Title: Protein levels across Spx regulator, ClpX and plasmid-expression strains of Streptococcus pyogenes MGAS10870 (1 to 94 of 566)

Group A Streptococcus (emm3 strain MGAS10870) carries two paralogs of the Spx regulator, SpxA1 and SpxA2, which bind RNA polymerase to reshape transcription. SpxA1 is linked to oxidative stress defence, and SpxA2, which is induced by cell-envelope stress, is linked to virulence genes controlled by CovRS. Whole-cell lysates of exponential-phase THY cultures were compared for six strains: the wild type, deletions of spxA1, spxA2 or clpX, and the spxA2 deletion carrying a plasmid that expresses either spxA1 or spxA2. ClpX is the unfoldase partner of the ClpP protease, and SpxA2 is one of its substrates.

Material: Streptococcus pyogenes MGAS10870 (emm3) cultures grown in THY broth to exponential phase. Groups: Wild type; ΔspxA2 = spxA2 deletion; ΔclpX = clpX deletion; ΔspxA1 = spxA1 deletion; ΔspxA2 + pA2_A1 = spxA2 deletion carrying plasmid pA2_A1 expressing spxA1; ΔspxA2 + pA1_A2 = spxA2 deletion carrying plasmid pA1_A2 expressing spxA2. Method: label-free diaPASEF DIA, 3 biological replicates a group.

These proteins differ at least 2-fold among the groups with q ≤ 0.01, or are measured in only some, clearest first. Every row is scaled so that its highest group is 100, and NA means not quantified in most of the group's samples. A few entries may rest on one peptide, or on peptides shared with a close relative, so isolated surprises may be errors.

• speB (Streptopain)  Wild type = 100, ΔspxA2 = 49, ΔclpX = 1, ΔspxA1 = <1, ΔspxA2 + pA2_A1 = 2, ΔspxA2 + pA1_A2 = 29
• arcA (Arginine deiminase)  Wild type = 71, ΔspxA2 = 100, ΔclpX = 90, ΔspxA1 = 5, ΔspxA2 + pA2_A1 = 4, ΔspxA2 + pA1_A2 = 43
• trhO (tRNA uridine(34) hydroxylase)  Wild type = 64, ΔspxA2 = 95, ΔclpX = 29, ΔspxA1 = 4, ΔspxA2 + pA2_A1 = 100, ΔspxA2 + pA1_A2 = 71
• arcB (Ornithine carbamoyltransferase, catabolic)  Wild type = 50, ΔspxA2 = 73, ΔclpX = 100, ΔspxA1 = 9, ΔspxA2 + pA2_A1 = 7, ΔspxA2 + pA1_A2 = 45
• SpyM3_1759 (Putative translation initiation inhibitor)  Wild type = 51, ΔspxA2 = 3, ΔclpX = 100, ΔspxA1 = 34, ΔspxA2 + pA2_A1 = 3, ΔspxA2 + pA1_A2 = 6
• SpyM3_0332 (67 kDa Myosin-crossreactive streptococcal antigen)  Wild type = 37, ΔspxA2 = 9, ΔclpX = 100, ΔspxA1 = 41, ΔspxA2 + pA2_A1 = 6, ΔspxA2 + pA1_A2 = 10
• SpyM3_0838 (PASTA domain-containing protein)  Wild type = 36, ΔspxA2 = 6, ΔclpX = 100, ΔspxA1 = 68, ΔspxA2 + pA2_A1 = 8, ΔspxA2 + pA1_A2 = 8
• SpyM3_1192 (Putative Xaa-His dipeptidase)  Wild type = 46, ΔspxA2 = 100, ΔclpX = 76, ΔspxA1 = 5, ΔspxA2 + pA2_A1 = 6, ΔspxA2 + pA1_A2 = 28
• slo (Streptolysin O)  Wild type = 48, ΔspxA2 = 61, ΔclpX = 6, ΔspxA1 = 16, ΔspxA2 + pA2_A1 = 52, ΔspxA2 + pA1_A2 = 100
• sdn (Streptodornase (Sdn)-phage-associated)  Wild type = 10, ΔspxA2 = 81, ΔclpX = 6, ΔspxA1 = 9, ΔspxA2 + pA2_A1 = 8, ΔspxA2 + pA1_A2 = 100
• SpyM3_1724 (Histidine triad protein)  Wild type = 31, ΔspxA2 = 58, ΔclpX = 4, ΔspxA1 = 9, ΔspxA2 + pA2_A1 = 59, ΔspxA2 + pA1_A2 = 100
• arcC (Carbamate kinase)  Wild type = 60, ΔspxA2 = 93, ΔclpX = 100, ΔspxA1 = 11, ΔspxA2 + pA2_A1 = 13, ΔspxA2 + pA1_A2 = 37
• SpyM3_1345 (Siphovirus Gp157)  Wild type = 14, ΔspxA2 = 4, ΔclpX = 100, ΔspxA1 = 8, ΔspxA2 + pA2_A1 = 7, ΔspxA2 + pA1_A2 = 10
• SpyM3_1160 (Putative amino acid ABC transporter (ATP-binding protein))  Wild type = 57, ΔspxA2 = 95, ΔclpX = 8, ΔspxA1 = 50, ΔspxA2 + pA2_A1 = 99, ΔspxA2 + pA1_A2 = 100
• fhuD.1 (Putative ferrichrome ABC transporter (Ferrichrome-binding protein))  Wild type = 35, ΔspxA2 = 94, ΔclpX = 10, ΔspxA1 = 46, ΔspxA2 + pA2_A1 = 100, ΔspxA2 + pA1_A2 = 95
• xpt (Xanthine phosphoribosyltransferase)  Wild type = 68, ΔspxA2 = 61, ΔclpX = 9, ΔspxA1 = 34, ΔspxA2 + pA2_A1 = 100, ΔspxA2 + pA1_A2 = 68
• SpyM3_0909 (PhnA protein)  Wild type = 33, ΔspxA2 = 48, ΔclpX = 5, ΔspxA1 = 20, ΔspxA2 + pA2_A1 = 100, ΔspxA2 + pA1_A2 = 59
• pepDB (Probable dipeptidase B)  Wild type = 28, ΔspxA2 = 13, ΔclpX = 100, ΔspxA1 = 27, ΔspxA2 + pA2_A1 = 9, ΔspxA2 + pA1_A2 = 13
• prsA2 (Foldase protein PrsA 2)  Wild type = 37, ΔspxA2 = 78, ΔclpX = 11, ΔspxA1 = 42, ΔspxA2 + pA2_A1 = 100, ΔspxA2 + pA1_A2 = 86
• guaB (Inosine-5'-monophosphate dehydrogenase)  Wild type = 34, ΔspxA2 = 45, ΔclpX = 13, ΔspxA1 = 30, ΔspxA2 + pA2_A1 = 100, ΔspxA2 + pA1_A2 = 49
• SpyM3_0960 (DUF669 domain-containing protein)  Wild type = 28, ΔspxA2 = 7, ΔclpX = 100, ΔspxA1 = 8, ΔspxA2 + pA2_A1 = 7, ΔspxA2 + pA1_A2 = 12
• adh2 (Aldehyde-alcohol dehydrogenase)  Wild type = 48, ΔspxA2 = 29, ΔclpX = 100, ΔspxA1 = 41, ΔspxA2 + pA2_A1 = 11, ΔspxA2 + pA1_A2 = 25
• purA (Adenylosuccinate synthetase)  Wild type = 27, ΔspxA2 = 23, ΔclpX = 100, ΔspxA1 = 45, ΔspxA2 + pA2_A1 = 13, ΔspxA2 + pA1_A2 = 29
• msrA.2 (Peptide methionine sulfoxide reductase MsrA)  Wild type = 81, ΔspxA2 = 76, ΔclpX = 11, ΔspxA1 = 36, ΔspxA2 + pA2_A1 = 70, ΔspxA2 + pA1_A2 = 100
• nga (Nicotine adenine dinucleotide glycohydrolase)  Wild type = 61, ΔspxA2 = 77, ΔclpX = 13, ΔspxA1 = 33, ΔspxA2 + pA2_A1 = 90, ΔspxA2 + pA1_A2 = 100
• SpyM3_1333 (Phage protein)  Wild type = 5, ΔspxA2 = 8, ΔclpX = 100, ΔspxA1 = 19, ΔspxA2 + pA2_A1 = 7, ΔspxA2 + pA1_A2 = 16
• SpyM3_0458 (Putative acetoin reductase)  Wild type = 13, ΔspxA2 = 5, ΔclpX = 100, ΔspxA1 = 12, ΔspxA2 + pA2_A1 = 9, ΔspxA2 + pA1_A2 = 11
• SpyM3_1843 (Transglycosylase SLT domain-containing protein)  Wild type = 100, ΔspxA2 = 59, ΔclpX = 59, ΔspxA1 = 16, ΔspxA2 + pA2_A1 = 8, ΔspxA2 + pA1_A2 = 21
• pmi (Mannose-6-phosphate isomerase)  Wild type = 53, ΔspxA2 = 14, ΔclpX = 100, ΔspxA1 = 49, ΔspxA2 + pA2_A1 = 10, ΔspxA2 + pA1_A2 = 16
• SpyM3_0907 (Putative amino acid ABC transporter (ATP-binding protein))  Wild type = 78, ΔspxA2 = 81, ΔclpX = 14, ΔspxA1 = 45, ΔspxA2 + pA2_A1 = 100, ΔspxA2 + pA1_A2 = 83
• rpsN (Small ribosomal subunit protein uS14A)  Wild type = 47, ΔspxA2 = 42, ΔclpX = 11, ΔspxA1 = 41, ΔspxA2 + pA2_A1 = 100, ΔspxA2 + pA1_A2 = 46
• uvrC (UvrABC system protein C)  Wild type = 42, ΔspxA2 = 14, ΔclpX = 100, ΔspxA1 = 76, ΔspxA2 + pA2_A1 = 19, ΔspxA2 + pA1_A2 = 22
• SpyM3_1561 (NEAT domain-containing protein)  Wild type = 37, ΔspxA2 = 63, ΔclpX = 9, ΔspxA1 = 20, ΔspxA2 + pA2_A1 = 37, ΔspxA2 + pA1_A2 = 100
• SpyM3_0814 (DAGKc domain-containing protein)  Wild type = 41, ΔspxA2 = 16, ΔclpX = 100, ΔspxA1 = 49, ΔspxA2 + pA2_A1 = 16, ΔspxA2 + pA1_A2 = 18
• amiC (Putative amidase)  Wild type = 65, ΔspxA2 = 18, ΔclpX = 100, ΔspxA1 = 64, ΔspxA2 + pA2_A1 = 13, ΔspxA2 + pA1_A2 = 26
• mf (Mitogenic factor 25K)  Wild type = 30, ΔspxA2 = 79, ΔclpX = 38, ΔspxA1 = 12, ΔspxA2 + pA2_A1 = 9, ΔspxA2 + pA1_A2 = 100
• SpyM3_0906 (Putative amino acid ABC transporter, periplasmic amino acid-binding protein)  Wild type = 67, ΔspxA2 = 96, ΔclpX = 17, ΔspxA1 = 42, ΔspxA2 + pA2_A1 = 72, ΔspxA2 + pA1_A2 = 100
• SpyM3_1436 (Putative terminase small subunit-phage-associated)  Wild type = 16, ΔspxA2 = 9, ΔclpX = 100, ΔspxA1 = 30, ΔspxA2 + pA2_A1 = 20, ΔspxA2 + pA1_A2 = 33
• lppC (Putative acid phosphatase)  Wild type = 45, ΔspxA2 = 100, ΔclpX = 20, ΔspxA1 = 39, ΔspxA2 + pA2_A1 = 90, ΔspxA2 + pA1_A2 = 97
• gldA (Glycerol dehydrogenase)  Wild type = 77, ΔspxA2 = 21, ΔclpX = 100, ΔspxA1 = 48, ΔspxA2 + pA2_A1 = 12, ΔspxA2 + pA1_A2 = 19
• SpyM3_1692 (Putative preprotein translocase)  Wild type = 100, ΔspxA2 = 54, ΔclpX = 13, ΔspxA1 = 3, ΔspxA2 + pA2_A1 = NA, ΔspxA2 + pA1_A2 = 4
• SpyM3_0406 (Two-component membrane permease complex subunit SMU_746c)  Wild type = 66, ΔspxA2 = 16, ΔclpX = 100, ΔspxA1 = 42, ΔspxA2 + pA2_A1 = 16, ΔspxA2 + pA1_A2 = 31
• asnA (Aspartate--ammonia ligase)  Wild type = 25, ΔspxA2 = 90, ΔclpX = 12, ΔspxA1 = 25, ΔspxA2 + pA2_A1 = 56, ΔspxA2 + pA1_A2 = 100
• speK (Streptococcal pyrogenic exotoxin SpeK-phage-associated)  Wild type = 100, ΔspxA2 = 67, ΔclpX = 14, ΔspxA1 = 16, ΔspxA2 + pA2_A1 = 35, ΔspxA2 + pA1_A2 = 95
• SpyM3_0570 (Pyridoxamine 5'-phosphate oxidase N-terminal domain-containing protein)  Wild type = 55, ΔspxA2 = 100, ΔclpX = 17, ΔspxA1 = 47, ΔspxA2 + pA2_A1 = 68, ΔspxA2 + pA1_A2 = 87
• SpyM3_0009 (Uncharacterized protein)  Wild type = 61, ΔspxA2 = 49, ΔclpX = 18, ΔspxA1 = 16, ΔspxA2 + pA2_A1 = 14, ΔspxA2 + pA1_A2 = 100
• SpyM3_1193 (Putative arginine repressor)  Wild type = 66, ΔspxA2 = 100, ΔclpX = 97, ΔspxA1 = 15, ΔspxA2 + pA2_A1 = 13, ΔspxA2 + pA1_A2 = 47
• engB (Probable GTP-binding protein EngB)  Wild type = 20, ΔspxA2 = 14, ΔclpX = 100, ΔspxA1 = 28, ΔspxA2 + pA2_A1 = 19, ΔspxA2 + pA1_A2 = 15
• mf4 (Putative mitogenic factor-phage-associated)  Wild type = 46, ΔspxA2 = 66, ΔclpX = 11, ΔspxA1 = 10, ΔspxA2 + pA2_A1 = 12, ΔspxA2 + pA1_A2 = 100
• ska (Streptokinase A)  Wild type = 71, ΔspxA2 = 18, ΔclpX = 100, ΔspxA1 = 28, ΔspxA2 + pA2_A1 = 16, ΔspxA2 + pA1_A2 = 25
• cpsY (Putative transcriptional regulator)  Wild type = 66, ΔspxA2 = 19, ΔclpX = 100, ΔspxA1 = 60, ΔspxA2 + pA2_A1 = 16, ΔspxA2 + pA1_A2 = 26
• SpyM3_0535 (Putative ferredoxin)  Wild type = 36, ΔspxA2 = 65, ΔclpX = 9, ΔspxA1 = NA, ΔspxA2 + pA2_A1 = 43, ΔspxA2 + pA1_A2 = 100
• ntpK (V-type Na+-ATPase subunit K)  Wild type = 40, ΔspxA2 = 58, ΔclpX = 10, ΔspxA1 = 23, ΔspxA2 + pA2_A1 = 24, ΔspxA2 + pA1_A2 = 100
• SpyM3_0653 (Putative ABC transporter substrate-binding protein)  Wild type = 44, ΔspxA2 = 67, ΔclpX = 12, ΔspxA1 = 24, ΔspxA2 + pA2_A1 = 100, ΔspxA2 + pA1_A2 = 52
• SpyM3_0478 (DUF1694 domain-containing protein)  Wild type = 41, ΔspxA2 = 12, ΔclpX = 100, ΔspxA1 = 33, ΔspxA2 + pA2_A1 = 10, ΔspxA2 + pA1_A2 = 16
• SpyM3_1685 (NADPH-dependent FMN reductase-like domain-containing protein)  Wild type = 34, ΔspxA2 = 66, ΔclpX = 26, ΔspxA1 = 22, ΔspxA2 + pA2_A1 = 63, ΔspxA2 + pA1_A2 = 100
• pepQ (Putative Xaa-Pro dipeptidase)  Wild type = 50, ΔspxA2 = 25, ΔclpX = 100, ΔspxA1 = 61, ΔspxA2 + pA2_A1 = 23, ΔspxA2 + pA1_A2 = 26
• folP (Dihydropteroate synthase)  Wild type = 35, ΔspxA2 = 19, ΔclpX = 100, ΔspxA1 = 47, ΔspxA2 + pA2_A1 = 21, ΔspxA2 + pA1_A2 = 22
• SpyM3_1505 (Chemotaxis protein)  Wild type = 35, ΔspxA2 = 22, ΔclpX = 100, ΔspxA1 = 51, ΔspxA2 + pA2_A1 = 21, ΔspxA2 + pA1_A2 = 21
• glnR (Putative transcriptional repressor of glutamine synthetase)  Wild type = 21, ΔspxA2 = 33, ΔclpX = 16, ΔspxA1 = 23, ΔspxA2 + pA2_A1 = 100, ΔspxA2 + pA1_A2 = 48
• dltD (Protein DltD)  Wild type = 39, ΔspxA2 = 20, ΔclpX = 100, ΔspxA1 = 53, ΔspxA2 + pA2_A1 = 21, ΔspxA2 + pA1_A2 = 29
• pstC2 (Phosphate transport system permease protein)  Wild type = 100, ΔspxA2 = 43, ΔclpX = 5, ΔspxA1 = 18, ΔspxA2 + pA2_A1 = 21, ΔspxA2 + pA1_A2 = NA
• dltC (D-alanyl carrier protein)  Wild type = 60, ΔspxA2 = 11, ΔclpX = 100, ΔspxA1 = 13, ΔspxA2 + pA2_A1 = 6, ΔspxA2 + pA1_A2 = 37
• SpyM3_0748 (Putative succinic semialdehyde dehydrogenase)  Wild type = 29, ΔspxA2 = 37, ΔclpX = 100, ΔspxA1 = 42, ΔspxA2 + pA2_A1 = 15, ΔspxA2 + pA1_A2 = 28
• pepF (Putative oligoendopeptidase F)  Wild type = 76, ΔspxA2 = 37, ΔclpX = 100, ΔspxA1 = 65, ΔspxA2 + pA2_A1 = 22, ΔspxA2 + pA1_A2 = 27
• nrdF.1 (Ribonucleoside-diphosphate reductase subunit beta)  Wild type = 53, ΔspxA2 = 24, ΔclpX = 100, ΔspxA1 = 59, ΔspxA2 + pA2_A1 = 33, ΔspxA2 + pA1_A2 = 20
• cbp (Putative collagen binding protein)  Wild type = NA, ΔspxA2 = 75, ΔclpX = 10, ΔspxA1 = 15, ΔspxA2 + pA2_A1 = 55, ΔspxA2 + pA1_A2 = 100
• SpyM3_1714 (Replication-associated recombination protein A)  Wild type = 57, ΔspxA2 = 23, ΔclpX = 100, ΔspxA1 = 60, ΔspxA2 + pA2_A1 = 16, ΔspxA2 + pA1_A2 = 29
• SpyM3_1349 (Putative Cro-like repressor-phage-associated)  Wild type = 28, ΔspxA2 = NA, ΔclpX = 100, ΔspxA1 = 10, ΔspxA2 + pA2_A1 = 14, ΔspxA2 + pA1_A2 = 8
• SpyM3_0656 (Putative ABC transporter (ATP-binding protein))  Wild type = 52, ΔspxA2 = 100, ΔclpX = 18, ΔspxA1 = 35, ΔspxA2 + pA2_A1 = 82, ΔspxA2 + pA1_A2 = 62
• folB (Dihydroneopterin aldolase)  Wild type = 41, ΔspxA2 = 26, ΔclpX = 100, ΔspxA1 = 56, ΔspxA2 + pA2_A1 = 24, ΔspxA2 + pA1_A2 = 25
• lacE (PTS system lactose-specific EIICB component)  Wild type = 39, ΔspxA2 = 81, ΔclpX = 25, ΔspxA1 = 46, ΔspxA2 + pA2_A1 = 96, ΔspxA2 + pA1_A2 = 100
• adcA (Zinc-binding protein AdcA)  Wild type = 50, ΔspxA2 = 64, ΔclpX = 19, ΔspxA1 = 37, ΔspxA2 + pA2_A1 = 100, ΔspxA2 + pA1_A2 = 70
• mnmE (tRNA modification GTPase MnmE)  Wild type = 26, ΔspxA2 = 100, ΔclpX = 15, ΔspxA1 = 38, ΔspxA2 + pA2_A1 = 52, ΔspxA2 + pA1_A2 = 71
• SpyM3_0569 (Putative surface antigen)  Wild type = 54, ΔspxA2 = 70, ΔclpX = 14, ΔspxA1 = 25, ΔspxA2 + pA2_A1 = 44, ΔspxA2 + pA1_A2 = 100
• lacA2 (Galactose-6-phosphate isomerase subunit LacA 2)  Wild type = 23, ΔspxA2 = 58, ΔclpX = 17, ΔspxA1 = 33, ΔspxA2 + pA2_A1 = 100, ΔspxA2 + pA1_A2 = 53
• lacB2 (Galactose-6-phosphate isomerase subunit LacB 2)  Wild type = 36, ΔspxA2 = 97, ΔclpX = 23, ΔspxA1 = 45, ΔspxA2 + pA2_A1 = 82, ΔspxA2 + pA1_A2 = 100
• inlA (Putative internalin A)  Wild type = 41, ΔspxA2 = 54, ΔclpX = 14, ΔspxA1 = 19, ΔspxA2 + pA2_A1 = 47, ΔspxA2 + pA1_A2 = 100
• hpf (Ribosome hibernation promoting factor)  Wild type = 34, ΔspxA2 = 16, ΔclpX = 100, ΔspxA1 = 47, ΔspxA2 + pA2_A1 = 44, ΔspxA2 + pA1_A2 = 25
• citE (Citrate lyase subunit beta)  Wild type = 19, ΔspxA2 = 100, ΔclpX = 16, ΔspxA1 = 26, ΔspxA2 + pA2_A1 = 63, ΔspxA2 + pA1_A2 = 38
• pyrD (Putative dihydroorotate dehydrogenase A (fumarate))  Wild type = 86, ΔspxA2 = 100, ΔclpX = 21, ΔspxA1 = 58, ΔspxA2 + pA2_A1 = 97, ΔspxA2 + pA1_A2 = 79
• mipB (Putative transaldolase-like protein)  Wild type = 42, ΔspxA2 = 14, ΔclpX = 100, ΔspxA1 = 57, ΔspxA2 + pA2_A1 = 30, ΔspxA2 + pA1_A2 = 22
• SpyM3_1208 (N-acetylmuramoyl-L-alanine amidase)  Wild type = 41, ΔspxA2 = 15, ΔclpX = 100, ΔspxA1 = 21, ΔspxA2 + pA2_A1 = 16, ΔspxA2 + pA1_A2 = 50
• nox.3 (Putative NADH oxidase/alkyl hydroperoxidase)  Wild type = 36, ΔspxA2 = 45, ΔclpX = 100, ΔspxA1 = 40, ΔspxA2 + pA2_A1 = 34, ΔspxA2 + pA1_A2 = 23
• uvrA (UvrABC system protein A)  Wild type = 42, ΔspxA2 = 27, ΔclpX = 100, ΔspxA1 = 58, ΔspxA2 + pA2_A1 = 23, ΔspxA2 + pA1_A2 = 30
• sstT (Serine/threonine transporter SstT)  Wild type = 75, ΔspxA2 = 91, ΔclpX = 21, ΔspxA1 = 37, ΔspxA2 + pA2_A1 = 79, ΔspxA2 + pA1_A2 = 100
• gpsA (Glycerol-3-phosphate dehydrogenase [NAD(P)+])  Wild type = 34, ΔspxA2 = 32, ΔclpX = 100, ΔspxA1 = 75, ΔspxA2 + pA2_A1 = 21, ΔspxA2 + pA1_A2 = 32
• SpyM3_0123 (Putative toxic anion resistance protein)  Wild type = 52, ΔspxA2 = 19, ΔclpX = 100, ΔspxA1 = 48, ΔspxA2 + pA2_A1 = 37, ΔspxA2 + pA1_A2 = 27
• SpyM3_0583 (Ig protease IdeS domain-containing protein)  Wild type = 100, ΔspxA2 = 31, ΔclpX = 32, ΔspxA1 = 24, ΔspxA2 + pA2_A1 = 12, ΔspxA2 + pA1_A2 = 43
• SpyM3_1439 (Phage protein)  Wild type = 41, ΔspxA2 = 9, ΔclpX = 100, ΔspxA1 = 19, ΔspxA2 + pA2_A1 = 19, ΔspxA2 + pA1_A2 = 38
• dltA (D-alanine--D-alanyl carrier protein ligase)  Wild type = 48, ΔspxA2 = 25, ΔclpX = 100, ΔspxA1 = 57, ΔspxA2 + pA2_A1 = 21, ΔspxA2 + pA1_A2 = 28
• SpyM3_1446 (Phage protein)  Wild type = 30, ΔspxA2 = 14, ΔclpX = 100, ΔspxA1 = 28, ΔspxA2 + pA2_A1 = 35, ΔspxA2 + pA1_A2 = 36
• isp.2 (Immunogenic secreted protein-like protein)  Wild type = 100, ΔspxA2 = 57, ΔclpX = 50, ΔspxA1 = 18, ΔspxA2 + pA2_A1 = 20, ΔspxA2 + pA1_A2 = 98
• SpyM3_1270 (Putative divalent cation transport protein)  Wild type = 66, ΔspxA2 = 18, ΔclpX = 21, ΔspxA1 = 11, ΔspxA2 + pA2_A1 = NA, ΔspxA2 + pA1_A2 = 100

The cysteine protease SpeB peaks in the wild type, is about halved without spxA2, and is almost undetectable in the clpX and spxA1 deletions. The arginine deiminase pathway enzymes (ArcA, ArcB, ArcC) stay high in the wild type and in the spxA2 and clpX deletions, but are low in the spxA1 deletion and in the spxA2 deletion expressing spxA1. Several prophage proteins peak sharply in the clpX deletion, whereas secreted toxins such as streptolysin O and the phage-encoded DNase Sdn are lowest there and highest when spxA2 is expressed from the plasmid; each mutant is a single engineered strain, so some differences may reflect strain construction rather than the deleted gene alone.